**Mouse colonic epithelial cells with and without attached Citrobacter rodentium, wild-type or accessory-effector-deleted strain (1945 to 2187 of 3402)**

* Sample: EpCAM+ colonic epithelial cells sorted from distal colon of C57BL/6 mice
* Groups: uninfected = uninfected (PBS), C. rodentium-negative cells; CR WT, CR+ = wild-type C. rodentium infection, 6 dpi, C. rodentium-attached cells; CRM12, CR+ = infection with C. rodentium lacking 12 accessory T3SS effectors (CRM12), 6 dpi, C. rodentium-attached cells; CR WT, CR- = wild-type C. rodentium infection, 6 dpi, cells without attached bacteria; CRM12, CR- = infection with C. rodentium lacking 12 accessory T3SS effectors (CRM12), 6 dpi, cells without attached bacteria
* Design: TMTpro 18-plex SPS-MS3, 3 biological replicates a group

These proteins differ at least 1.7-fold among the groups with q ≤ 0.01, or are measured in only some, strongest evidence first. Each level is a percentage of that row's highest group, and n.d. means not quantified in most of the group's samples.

gene_name	accession	name	matched_species	uninfected	CR WT, CR+	CRM12, CR+	CR WT, CR-	CRM12, CR-
ROD_26921	D2TH29	Putative aminotransferase	Citrobacter rodentium	n.d.	100	45	n.d.	n.d.
Tbc1d2	B1AVH7	TBC1 domain family member 2A	Mus musculus	100	40	36	46	43
Hsd11b2	P51661	11-beta-hydroxysteroid dehydrogenase type 2	Mus musculus	100	72	83	46	50
Gna11	P21278	Guanine nucleotide-binding protein subunit alpha-11	Mus musculus	100	46	48	49	59
Ube2j2	Q6P073	Ubiquitin-conjugating enzyme E2 J2	Mus musculus	46	98	100	90	86
Fam185a	Q7TPD2	Protein FAM185A	Mus musculus	49	63	73	97	100
Ddx47	Q9CWX9	Probable ATP-dependent RNA helicase DDX47	Mus musculus	48	49	52	100	96
Pgam1	Q9DBJ1	Phosphoglycerate mutase 1	Mus musculus	100	48	43	59	59
Bphl	Q8R164	Serine hydrolase BPHL	Mus musculus	100	47	59	44	53
Sar1b	Q9CQC9	Small COPII coat GTPase SAR1B	Mus musculus	100	92	78	48	52
ppx	D2TTC9	Exopolyphosphatase	Citrobacter rodentium	n.d.	100	37	n.d.	n.d.
Lsg1	Q3UM18	Large subunit GTPase 1 homolog	Mus musculus	46	80	78	100	92
Slc25a51	Q5HZI9	Mitochondrial nicotinamide adenine dinucleotide transporter SLC25A51	Mus musculus	100	52	58	49	54
Mif4gd	Q3UBZ5	MIF4G domain-containing protein	Mus musculus	100	52	47	45	51
Slc25a46	Q9CQS4	Mitochondrial outer membrane protein SLC25A46	Mus musculus	100	50	61	49	58
ftsI	D2TGE1	Peptidoglycan D,D-transpeptidase FtsI	Citrobacter rodentium	n.d.	100	48	n.d.	n.d.
Tprn	A2AI08	Taperin	Mus musculus	60	100	98	48	53
Srprb	P47758	Signal recognition particle receptor subunit beta	Mus musculus	49	91	89	100	90
Nampt	Q99KQ4	Nicotinamide phosphoribosyltransferase	Mus musculus	100	42	38	70	65
ROD_35991	D2TRP9	Putative exported protein	Citrobacter rodentium	n.d.	100	47	n.d.	n.d.
Trim40	Q3UWA4	E3 ubiquitin ligase TRIM40	Mus musculus	35	85	70	100	87
Xpr1	Q9Z0U0	Solute carrier family 53 member 1	Mus musculus	100	48	50	48	58
Arhgap5	P97393	Rho GTPase-activating protein 5	Mus musculus	100	47	43	54	53
Stx18	Q8VDS8	Syntaxin-18	Mus musculus	50	100	98	83	90
Mink1	Q9JM52	Misshapen-like kinase 1	Mus musculus	100	56	58	48	54
nuoB	D2TH26	NADH-quinone oxidoreductase subunit B	Citrobacter rodentium	n.d.	100	42	n.d.	n.d.
Mri1	Q9CQT1	Methylthioribose-1-phosphate isomerase	Mus musculus	100	44	41	56	56
Ybx1	P62960	Y-box-binding protein 1	Mus musculus	85	58	47	82	100
Coro7	Q9D2V7	Coronin-7	Mus musculus	100	45	45	50	53
Capns1	O88456	Calpain small subunit 1	Mus musculus	100	49	45	49	55
Dop1b	Q3UHQ6	Protein DOP1B	Mus musculus	100	62	59	50	55
Sdc1	P18828	Syndecan-1	Mus musculus	100	42	61	65	75
Reps2	Q80XA6	RalBP1-associated Eps domain-containing protein 2	Mus musculus	100	61	54	46	51
Cbl	P22682	E3 ubiquitin-protein ligase CBL	Mus musculus	100	44	39	39	40
Eef2k	O08796	Eukaryotic elongation factor 2 kinase	Mus musculus	100	44	46	56	60
Fhip1b	Q3U2I3	FHF complex subunit HOOK-interacting protein 1B	Mus musculus	100	44	42	51	52
Them4	Q3UUI3	Acyl-coenzyme A thioesterase THEM4	Mus musculus	100	45	57	42	51
Syne3	Q4FZC9	Nesprin-3	Mus musculus	57	100	86	45	51
Ncapd3	Q6ZQK0	Condensin-2 complex subunit D3	Mus musculus	42	53	57	100	78
Mmp19	Q9JHI0	Matrix metalloproteinase-19	Mus musculus	37	100	81	68	63
Spr	Q64105	Sepiapterin reductase	Mus musculus	100	59	59	48	54
Uqcc2	Q9CQY6	Ubiquinol-cytochrome c reductase complex assembly factor 2	Mus musculus	47	67	76	92	100
ROD_46271	D2TP89	Putative organic solvent tolerance protein	Citrobacter rodentium	n.d.	100	39	n.d.	n.d.
Zmym5	Q3U2E2	Zinc finger MYM-type protein 5	Mus musculus	39	84	100	94	65
Kif20b	Q80WE4	Kinesin-like protein KIF20B	Mus musculus	43	44	48	100	72
Fhit	O89106	Bis(5'-adenosyl)-triphosphatase	Mus musculus	100	50	61	40	52
Tkt	P40142	Transketolase	Mus musculus	100	47	43	71	65
Fam83e	Q80XS7	Protein FAM83E	Mus musculus	100	53	62	51	63
Mug1	P28665	Murinoglobulin-1	Mus musculus	71	100	73	45	36
Ipo5	Q8BKC5	Importin-5	Mus musculus	50	68	68	100	94
nudC	D2TTG2	NAD-capped RNA hydrolase NudC	Citrobacter rodentium	n.d.	100	36	n.d.	n.d.
ROD_04891	D2TLR0	Putative exported protein	Citrobacter rodentium	n.d.	100	49	n.d.	n.d.
Esd	Q9R0P3	S-formylglutathione hydrolase	Mus musculus	100	43	46	61	65
Cdkn1b	P46414	Cyclin-dependent kinase inhibitor 1B	Mus musculus	100	42	38	46	67
Kif2c	Q922S8	Kinesin-like protein KIF2C	Mus musculus	40	65	61	100	80
pstB	D2THB4	Phosphate ABC transporter, ATP-binding protein	Citrobacter rodentium	n.d.	100	37	n.d.	n.d.
Shmt1	P50431	Serine hydroxymethyltransferase, cytosolic	Mus musculus	100	46	51	82	82
Eci3	Q78JN3	Enoyl-CoA delta isomerase 3, peroxisomal	Mus musculus	100	47	60	46	56
Arih2	Q9Z1K6	E3 ubiquitin-protein ligase ARIH2	Mus musculus	100	44	40	63	64
Nudt17	Q9CWD3	m7GpppN-mRNA hydrolase NUDT17	Mus musculus	100	51	49	36	43
Atad5	Q4QY64	ATPase family AAA domain-containing protein 5	Mus musculus	43	54	55	100	80
macA	D2TR77	Macrolide-specific efflux protein	Citrobacter rodentium	n.d.	100	49	n.d.	n.d.
Usp5	P56399	Ubiquitin carboxyl-terminal hydrolase 5	Mus musculus	100	46	42	78	71
Gdpd2	Q9ESM6	Glycerophosphoinositol inositolphosphodiesterase GDPD2	Mus musculus	100	87	60	47	35
Atrnl1	Q6A051	Attractin-like protein 1	Mus musculus	49	81	88	94	100
Hip1r	Q9JKY5	Huntingtin-interacting protein 1-related protein	Mus musculus	49	99	94	100	94
Znf827	Q505G8	Zinc finger protein 827	Mus musculus	46	66	72	100	90
Tmem131	O70472	Transmembrane protein 131	Mus musculus	50	75	77	100	90
Stk26	Q99JT2	Serine/threonine-protein kinase 26	Mus musculus	100	48	57	47	54
Wwp2	Q9DBH0	NEDD4-like E3 ubiquitin-protein ligase WWP2	Mus musculus	100	48	56	46	53
Glo1	Q9CPU0	Lactoylglutathione lyase	Mus musculus	100	41	44	62	68
Gprc5a	Q8BHL4	Retinoic acid-induced protein 3	Mus musculus	66	80	100	46	50
Tns3	Q5SSZ5	Tensin-3	Mus musculus	100	51	49	52	50
Pzp	Q61838	Pregnancy zone protein	Mus musculus	56	100	64	39	29
Gale	Q8R059	UDP-glucose 4-epimerase	Mus musculus	100	56	39	49	43
Lgr4	A2ARI4	Leucine-rich repeat-containing G-protein coupled receptor 4	Mus musculus	47	76	78	99	100
Cyfip1	Q7TMB8	Cytoplasmic FMR1-interacting protein 1	Mus musculus	100	47	45	51	55
Snx12	O70493	Sorting nexin-12	Mus musculus	100	48	43	57	59
Ncaph2	Q8BSP2	Condensin-2 complex subunit H2	Mus musculus	46	61	58	100	88
Mpzl1	Q3TEW6	Myelin protein zero-like protein 1	Mus musculus	47	51	50	100	82
Sh3gl2	Q62420	Endophilin-A1	Mus musculus	100	43	42	77	77
Dnm2	P39054	Dynamin-2	Mus musculus	100	78	79	47	51
Yars1	Q91WQ3	Tyrosine--tRNA ligase, cytoplasmic	Mus musculus	100	51	47	69	72
Trim16	Q99PP9	Tripartite motif-containing protein 16	Mus musculus	100	38	38	52	49
Nudt5	Q9JKX6	ADP-sugar pyrophosphatase	Mus musculus	100	45	43	57	54
Muc2	Q80Z19	Mucin-2	Mus musculus	57	100	84	40	39
D8Ertd738e	Q8R1F0	Leydig cell tumor 10 kDa protein homolog	Mus musculus	100	48	58	81	92
Rilp	Q5ND29	Rab-interacting lysosomal protein	Mus musculus	100	42	44	84	78
wzzE	D2TH60	ECA polysaccharide chain length modulation protein	Citrobacter rodentium	n.d.	100	45	n.d.	n.d.
Dusp11	Q6NXK5	RNA/RNP complex-1-interacting phosphatase	Mus musculus	46	71	65	100	80
Acad8	Q9D7B6	Isobutyryl-CoA dehydrogenase, mitochondrial	Mus musculus	100	51	57	48	53
Akr1b8	P45377	Aldose reductase-related protein 2	Mus musculus	100	52	43	82	87
Ppp1r7	Q3UM45	Protein phosphatase 1 regulatory subunit 7	Mus musculus	100	50	45	56	58
Cenpe	Q6RT24	Centromere-associated protein E	Mus musculus	38	60	57	100	71
Osbpl6	Q8BXR9	Oxysterol-binding protein-related protein 6	Mus musculus	100	49	58	47	61
Adh5	P28474	Alcohol dehydrogenase class-3	Mus musculus	100	49	47	47	44
Areg	P31955	Amphiregulin	Mus musculus	41	100	72	49	51
Kctd21	Q3URF8	BTB/POZ domain-containing protein KCTD21	Mus musculus	100	48	43	46	49
Mpst	Q99J99	3-mercaptopyruvate sulfurtransferase	Mus musculus	100	55	56	46	55
Rmdn2	Q8BSE0	Regulator of microtubule dynamics protein 2	Mus musculus	100	56	58	46	49
Ptprd	Q64487	Receptor-type tyrosine-protein phosphatase delta	Mus musculus	54	48	54	100	95
Ripk1	Q60855	Receptor-interacting serine/threonine-protein kinase 1	Mus musculus	100	38	47	72	72
Guk1	Q64520	Guanylate kinase	Mus musculus	100	48	51	53	61
Vps26c	O35075	Vacuolar protein sorting-associated protein 26C	Mus musculus	100	43	38	58	60
Macf1	Q9QXZ0	Microtubule-actin cross-linking factor 1, isoforms 1/2/3/4	Mus musculus	50	100	95	61	64
Glod4	Q9CPV4	Glyoxalase domain-containing protein 4	Mus musculus	100	51	57	50	56
Rcbtb1	Q6NXM2	RCC1 and BTB domain-containing protein 1	Mus musculus	100	45	52	52	47
Dusp3	Q9D7X3	Dual specificity protein phosphatase 3	Mus musculus	100	40	39	54	53
Crtc2	Q3U182	CREB-regulated transcription coactivator 2	Mus musculus	100	43	48	53	56
Metrnl	Q8VE43	Meteorin-like protein	Mus musculus	44	100	88	82	70
Itpa	Q9D892	Inosine triphosphate pyrophosphatase	Mus musculus	100	48	51	69	71
truB	D2TQ08	tRNA pseudouridine synthase B	Citrobacter rodentium	n.d.	100	34	n.d.	n.d.
RtcA	Q9D7H3	RNA 3'-terminal phosphate cyclase	Mus musculus	100	47	47	48	51
Asb13	Q8VBX0	Ankyrin repeat and SOCS box protein 13	Mus musculus	100	42	40	55	52
Mob2	Q8VI63	MOB kinase activator 2	Mus musculus	100	48	44	52	49
Iqgap1	Q9JKF1	Ras GTPase-activating-like protein IQGAP1	Mus musculus	100	76	69	52	59
Slc4a7	Q8BTY2	Sodium bicarbonate cotransporter 3	Mus musculus	46	94	95	97	100
ROD_20371	D2TNU5	Putative membrane protein	Citrobacter rodentium	n.d.	100	41	n.d.	n.d.
Cfb	P04186	Complement factor B	Mus musculus	47	100	76	66	61
Terf1	P70371	Telomeric repeat-binding factor 1	Mus musculus	43	51	59	100	80
Sepsecs	Q6P6M7	O-phosphoseryl-tRNA(Sec) selenium transferase	Mus musculus	100	61	60	49	58
Pten	O08586	Phosphatidylinositol 3,4,5-trisphosphate 3-phosphatase and dual-specificity protein phosphatase PTEN	Mus musculus	100	42	43	64	68
ROD_35661	D2TRL8	Possible exported protein	Citrobacter rodentium	n.d.	100	45	n.d.	n.d.
Arrb1	Q8BWG8	Beta-arrestin-1	Mus musculus	100	47	48	47	48
Pmm2	Q9Z2M7	Phosphomannomutase 2	Mus musculus	100	47	46	60	63
Tipin	Q91WA1	TIMELESS-interacting protein	Mus musculus	36	33	33	100	53
Zc3h12a	Q5D1E7	Endoribonuclease ZC3H12A	Mus musculus	100	54	55	38	47
Rab4a	P56371	Ras-related protein Rab-4A	Mus musculus	100	56	59	47	57
lapA	D2TL31	Lipopolysaccharide assembly protein A	Citrobacter rodentium	n.d.	100	40	n.d.	n.d.
Ubxn8	Q9QZ49	UBX domain-containing protein 8	Mus musculus	46	75	80	100	97
Slc16a3	P57787	Monocarboxylate transporter 4	Mus musculus	39	100	90	50	48
Impa1	O55023	Inositol monophosphatase 1	Mus musculus	100	51	47	55	55
arcB	D2TP72	Aerobic respiration control sensor protein	Citrobacter rodentium	n.d.	100	39	n.d.	n.d.
Bend3	Q6PAL0	BEN domain-containing protein 3	Mus musculus	31	85	67	100	48
Trim27	Q62158	Zinc finger protein RFP	Mus musculus	45	63	65	100	81
H2bc21	Q64524	Histone H2B type 2-E	Mus musculus	100	46	57	43	58
Gsdmc4	Q3TR54	Gasdermin-C4	Mus musculus	44	74	84	100	96
Aebp1	Q640N1	Adipocyte enhancer-binding protein 1	Mus musculus	100	98	97	46	49
oppD	D2TL70	Oligopeptide ABC transporter, ATP-binding protein	Citrobacter rodentium	n.d.	100	48	n.d.	n.d.
Rplp2	P99027	Large ribosomal subunit protein P2	Mus musculus	83	46	44	80	100
Aldh1l1	Q8R0Y6	Cytosolic 10-formyltetrahydrofolate dehydrogenase	Mus musculus	100	48	46	74	74
Mlycd	Q99J39	Malonyl-CoA decarboxylase, mitochondrial	Mus musculus	100	53	60	48	58
Lactb	Q9EP89	Serine beta-lactamase-like protein LACTB, mitochondrial	Mus musculus	100	56	66	49	58
Nucks1	Q80XU3	Nuclear ubiquitous casein and cyclin-dependent kinase substrate 1	Mus musculus	100	42	50	67	79
Ywhaq	P68254	14-3-3 protein theta	Mus musculus	100	48	53	74	78
S100a9	P31725	Protein S100-A9	Mus musculus	26	100	38	68	43
H1-0	P10922	Histone H1.0	Mus musculus	100	51	64	50	58
Irf2bpl	Q8K3X4	Probable E3 ubiquitin-protein ligase IRF2BPL	Mus musculus	86	100	81	49	47
Ptbp3	Q8BHD7	Polypyrimidine tract-binding protein 3	Mus musculus	100	39	38	55	49
Osbp	Q3B7Z2	Oxysterol-binding protein 1	Mus musculus	100	44	46	61	67
Stom	P54116	Stomatin	Mus musculus	46	100	95	66	64
Acadvl	P50544	Very long-chain specific acyl-CoA dehydrogenase, mitochondrial	Mus musculus	100	50	59	49	57
Dnajc10	Q9DC23	DnaJ homolog subfamily C member 10	Mus musculus	48	81	87	100	89
Abi1	Q8CBW3	Abl interactor 1	Mus musculus	100	47	51	50	55
Sult1c2	Q9D939	Sulfotransferase 1C2	Mus musculus	100	54	63	43	59
Arf5	P84084	ADP-ribosylation factor 5	Mus musculus	100	80	70	50	57
Dpp7	Q9ET22	Dipeptidyl peptidase 2	Mus musculus	100	49	61	47	56
Pomt1	Q8R2R1	Protein O-mannosyl-transferase 1	Mus musculus	43	58	70	100	87
Rnpep	Q8VCT3	Aminopeptidase B	Mus musculus	100	42	43	85	73
Atg7	Q9D906	Ubiquitin-like modifier-activating enzyme ATG7	Mus musculus	100	50	46	43	45
Yes1	Q04736	Tyrosine-protein kinase Yes	Mus musculus	100	53	77	87	89
Lgals2	Q9CQW5	Galectin-2	Mus musculus	67	54	44	100	81
Vps4a	Q8VEJ9	Vacuolar protein sorting-associated protein 4A	Mus musculus	100	47	51	60	72
Col12a1	Q60847	Collagen alpha-1(XII) chain	Mus musculus	87	100	100	44	51
Hmgb2	P30681	High mobility group protein B2	Mus musculus	100	47	49	84	80
Fcsk	Q7TMC8	L-fucose kinase	Mus musculus	100	43	50	72	70
Rel	P15307	Proto-oncogene c-Rel	Mus musculus	38	49	48	100	85
Tmx2	Q9D710	Thioredoxin-related transmembrane protein 2	Mus musculus	45	93	100	84	80
S100a13	P97352	Protein S100-A13	Mus musculus	100	39	37	39	53
Lrrc59	Q922Q8	Leucine-rich repeat-containing protein 59	Mus musculus	48	94	88	100	98
Ttc1	Q91Z38	Tetratricopeptide repeat protein 1	Mus musculus	100	53	45	86	92
Zbtb7a	O88939	Zinc finger and BTB domain-containing protein 7A	Mus musculus	43	100	90	70	70
Pdcd6	P12815	Programmed cell death protein 6	Mus musculus	100	45	40	52	54
Amdhd2	Q8JZV7	N-acetylglucosamine-6-phosphate deacetylase	Mus musculus	100	42	35	56	59
Myo7b	Q99MZ6	Unconventional myosin-VIIb	Mus musculus	100	73	71	53	58
Ppp1r13l	Q5I1X5	RelA-associated inhibitor	Mus musculus	100	58	54	44	44
P01878	P01878	Ig alpha chain C region	Mus musculus	100	41	46	45	47
Aldh2	P47738	Aldehyde dehydrogenase, mitochondrial	Mus musculus	100	60	58	46	56
Nt5c1a	A3KFX0	Cytosolic 5'-nucleotidase 1A	Mus musculus	100	70	54	40	47
Pc	Q05920	Pyruvate carboxylase, mitochondrial	Mus musculus	100	61	68	50	56
Rnasel	Q05921	2-5A-dependent ribonuclease	Mus musculus	100	43	49	49	54
Zfp36l1	P23950	mRNA decay activator protein ZFP36L1	Mus musculus	35	71	100	43	49
Glul	P15105	Glutamine synthetase	Mus musculus	100	42	47	49	55
Hscb	Q8K3A0	Iron-sulfur cluster co-chaperone protein HscB	Mus musculus	100	44	54	44	55
Tbk1	Q9WUN2	Serine/threonine-protein kinase TBK1	Mus musculus	100	47	47	62	61
Sdsl	Q8R238	Serine dehydratase-like	Mus musculus	100	42	41	47	63
Nsd1	O88491	Histone-lysine N-methyltransferase, H3 lysine-36 specific	Mus musculus	46	68	65	100	87
Ginm1	Q91WR6	Glycoprotein integral membrane protein 1	Mus musculus	47	96	84	100	93
Elovl5	Q8BHI7	Very long chain fatty acid elongase 5	Mus musculus	33	88	80	100	86
Tm6sf2	Q8R1J1	Transmembrane 6 superfamily member 2	Mus musculus	100	83	89	46	67
Kyat3	Q71RI9	Kynurenine--oxoglutarate transaminase 3	Mus musculus	100	47	54	47	54
Gyg1	Q9R062	Glycogenin-1	Mus musculus	100	64	61	44	41
Vps37c	Q8R105	Vacuolar protein sorting-associated protein 37C	Mus musculus	100	44	45	58	70
Pter	Q60866	N-acetyltaurine hydrolase	Mus musculus	100	64	46	51	52
Acads	Q07417	Short-chain specific acyl-CoA dehydrogenase, mitochondrial	Mus musculus	100	48	56	46	51
DSCC1	Q14AI0	Sister chromatid cohesion protein DCC1	Mus musculus	44	54	56	100	80
Sh3bp1	P55194	SH3 domain-binding protein 1	Mus musculus	100	45	39	53	50
Pycard	Q9EPB4	Apoptosis-associated speck-like protein containing a CARD	Mus musculus	81	42	40	100	93
Abcc4	E9Q236	ATP-binding cassette sub-family C member 4	Mus musculus	49	67	71	100	84
Pisd	Q8BSF4	Phosphatidylserine decarboxylase proenzyme, mitochondrial	Mus musculus	53	74	80	99	100
Hspa4l	P48722	Heat shock 70 kDa protein 4L	Mus musculus	100	47	42	84	75
Plch1	Q4KWH5	1-phosphatidylinositol 4,5-bisphosphate phosphodiesterase eta-1	Mus musculus	53	83	88	100	95
Xpo7	Q9EPK7	Exportin-7	Mus musculus	100	50	58	64	66
Tmem41b	Q8K1A5	Transmembrane protein 41B	Mus musculus	48	90	86	90	100
Bles03	Q8VD62	UPF0696 protein C11orf68 homolog	Mus musculus	100	49	52	48	47
Farsa	Q8C0C7	Phenylalanine--tRNA ligase alpha subunit	Mus musculus	100	92	81	53	56
Gemin5	Q8BX17	Gem-associated protein 5	Mus musculus	50	79	73	100	91
Cachd1	Q6PDJ1	VWFA and cache domain-containing protein 1	Mus musculus	100	50	57	61	69
Commd10	Q8JZY2	COMM domain-containing protein 10	Mus musculus	100	53	44	69	67
Birc2	Q62210	Baculoviral IAP repeat-containing protein 2	Mus musculus	100	40	37	57	50
Cyp2d11	P24457	Cytochrome P450 2D11	Mus musculus	100	77	96	36	66
Rida	P52760	2-iminobutanoate/2-iminopropanoate deaminase	Mus musculus	100	41	53	45	48
Trim30a	P15533	Tripartite motif-containing protein 30A	Mus musculus	100	36	38	42	45
Ptk6	Q64434	Protein-tyrosine kinase 6	Mus musculus	43	53	46	100	85
Gbp7	Q91Z40	Guanylate-binding protein 7	Mus musculus	72	100	78	53	42
Lum	P51885	Lumican	Mus musculus	87	100	94	45	44
acnA	D2TL34	Aconitate hydratase	Citrobacter rodentium	n.d.	100	42	n.d.	n.d.
Tesk2	Q8VCT9	Dual specificity testis-specific protein kinase 2	Mus musculus	100	48	56	46	58
Sec63	Q8VHE0	Translocation protein SEC63 homolog	Mus musculus	53	85	85	100	93
Pde5a	Q8CG03	cGMP-specific 3',5'-cyclic phosphodiesterase	Mus musculus	100	68	69	49	55
Leng9	Q8BTN6	Leukocyte receptor cluster member 9	Mus musculus	100	48	54	44	53
Aldh4a1	Q8CHT0	Delta-1-pyrroline-5-carboxylate dehydrogenase, mitochondrial	Mus musculus	100	51	57	50	58
Fkbp5	Q64378	Peptidyl-prolyl cis-trans isomerase FKBP5	Mus musculus	100	67	62	48	51
ROD_30111	D2TKH1	T3SS component	Citrobacter rodentium	n.d.	100	40	n.d.	n.d.
Mccc1	Q99MR8	Methylcrotonoyl-CoA carboxylase subunit alpha, mitochondrial	Mus musculus	100	48	60	50	59
Mcur1	Q9CXD6	Mitochondrial calcium uniporter regulator 1	Mus musculus	100	42	55	42	51
Ugt2b17	P17717	UDP-glucuronosyltransferase 2B17	Mus musculus	44	37	45	100	85
Tbc1d9b	Q5SVR0	TBC1 domain family member 9B	Mus musculus	100	59	58	48	50
Xxylt1	Q3U4G3	Xyloside xylosyltransferase 1	Mus musculus	50	74	81	100	88
Riox2	Q8CD15	Ribosomal oxygenase 2	Mus musculus	53	82	79	95	100
Ccdc134	Q8C7V8	Coiled-coil domain-containing protein 134	Mus musculus	52	84	81	100	95
Hm13	Q9D8V0	Signal peptide peptidase	Mus musculus	49	100	88	96	80
Traf6	P70196	TNF receptor-associated factor 6	Mus musculus	100	49	57	82	78
Cdc40	Q9DC48	Pre-mRNA-processing factor 17	Mus musculus	44	78	85	88	100
ahpF	D2TMP7	Alkyl hydroperoxide reductase subunit F	Citrobacter rodentium	n.d.	100	47	n.d.	n.d.
Eps8l2	Q99K30	Epidermal growth factor receptor kinase substrate 8-like protein 2	Mus musculus	100	46	40	44	47
Sra1	Q80VJ2	Steroid receptor RNA activator 1	Mus musculus	100	44	43	78	88
Bltp3b	A2RSJ4	Bridge-like lipid transfer protein family member 3B	Mus musculus	100	55	55	50	52
Plgrkt	Q9D3P8	Plasminogen receptor (KT)	Mus musculus	100	50	60	46	57
Apba3	O88888	Amyloid-beta A4 precursor protein-binding family A member 3	Mus musculus	100	53	44	48	53
nlpI	D2TQ11	Lipoprotein NlpI	Citrobacter rodentium	n.d.	100	42	n.d.	n.d.
Ecpas	Q6PDI5	Proteasome adapter and scaffold protein ECM29	Mus musculus	100	49	45	71	66
Cox16	Q9CR63	Cytochrome c oxidase assembly protein COX16 homolog, mitochondrial	Mus musculus	100	49	55	68	74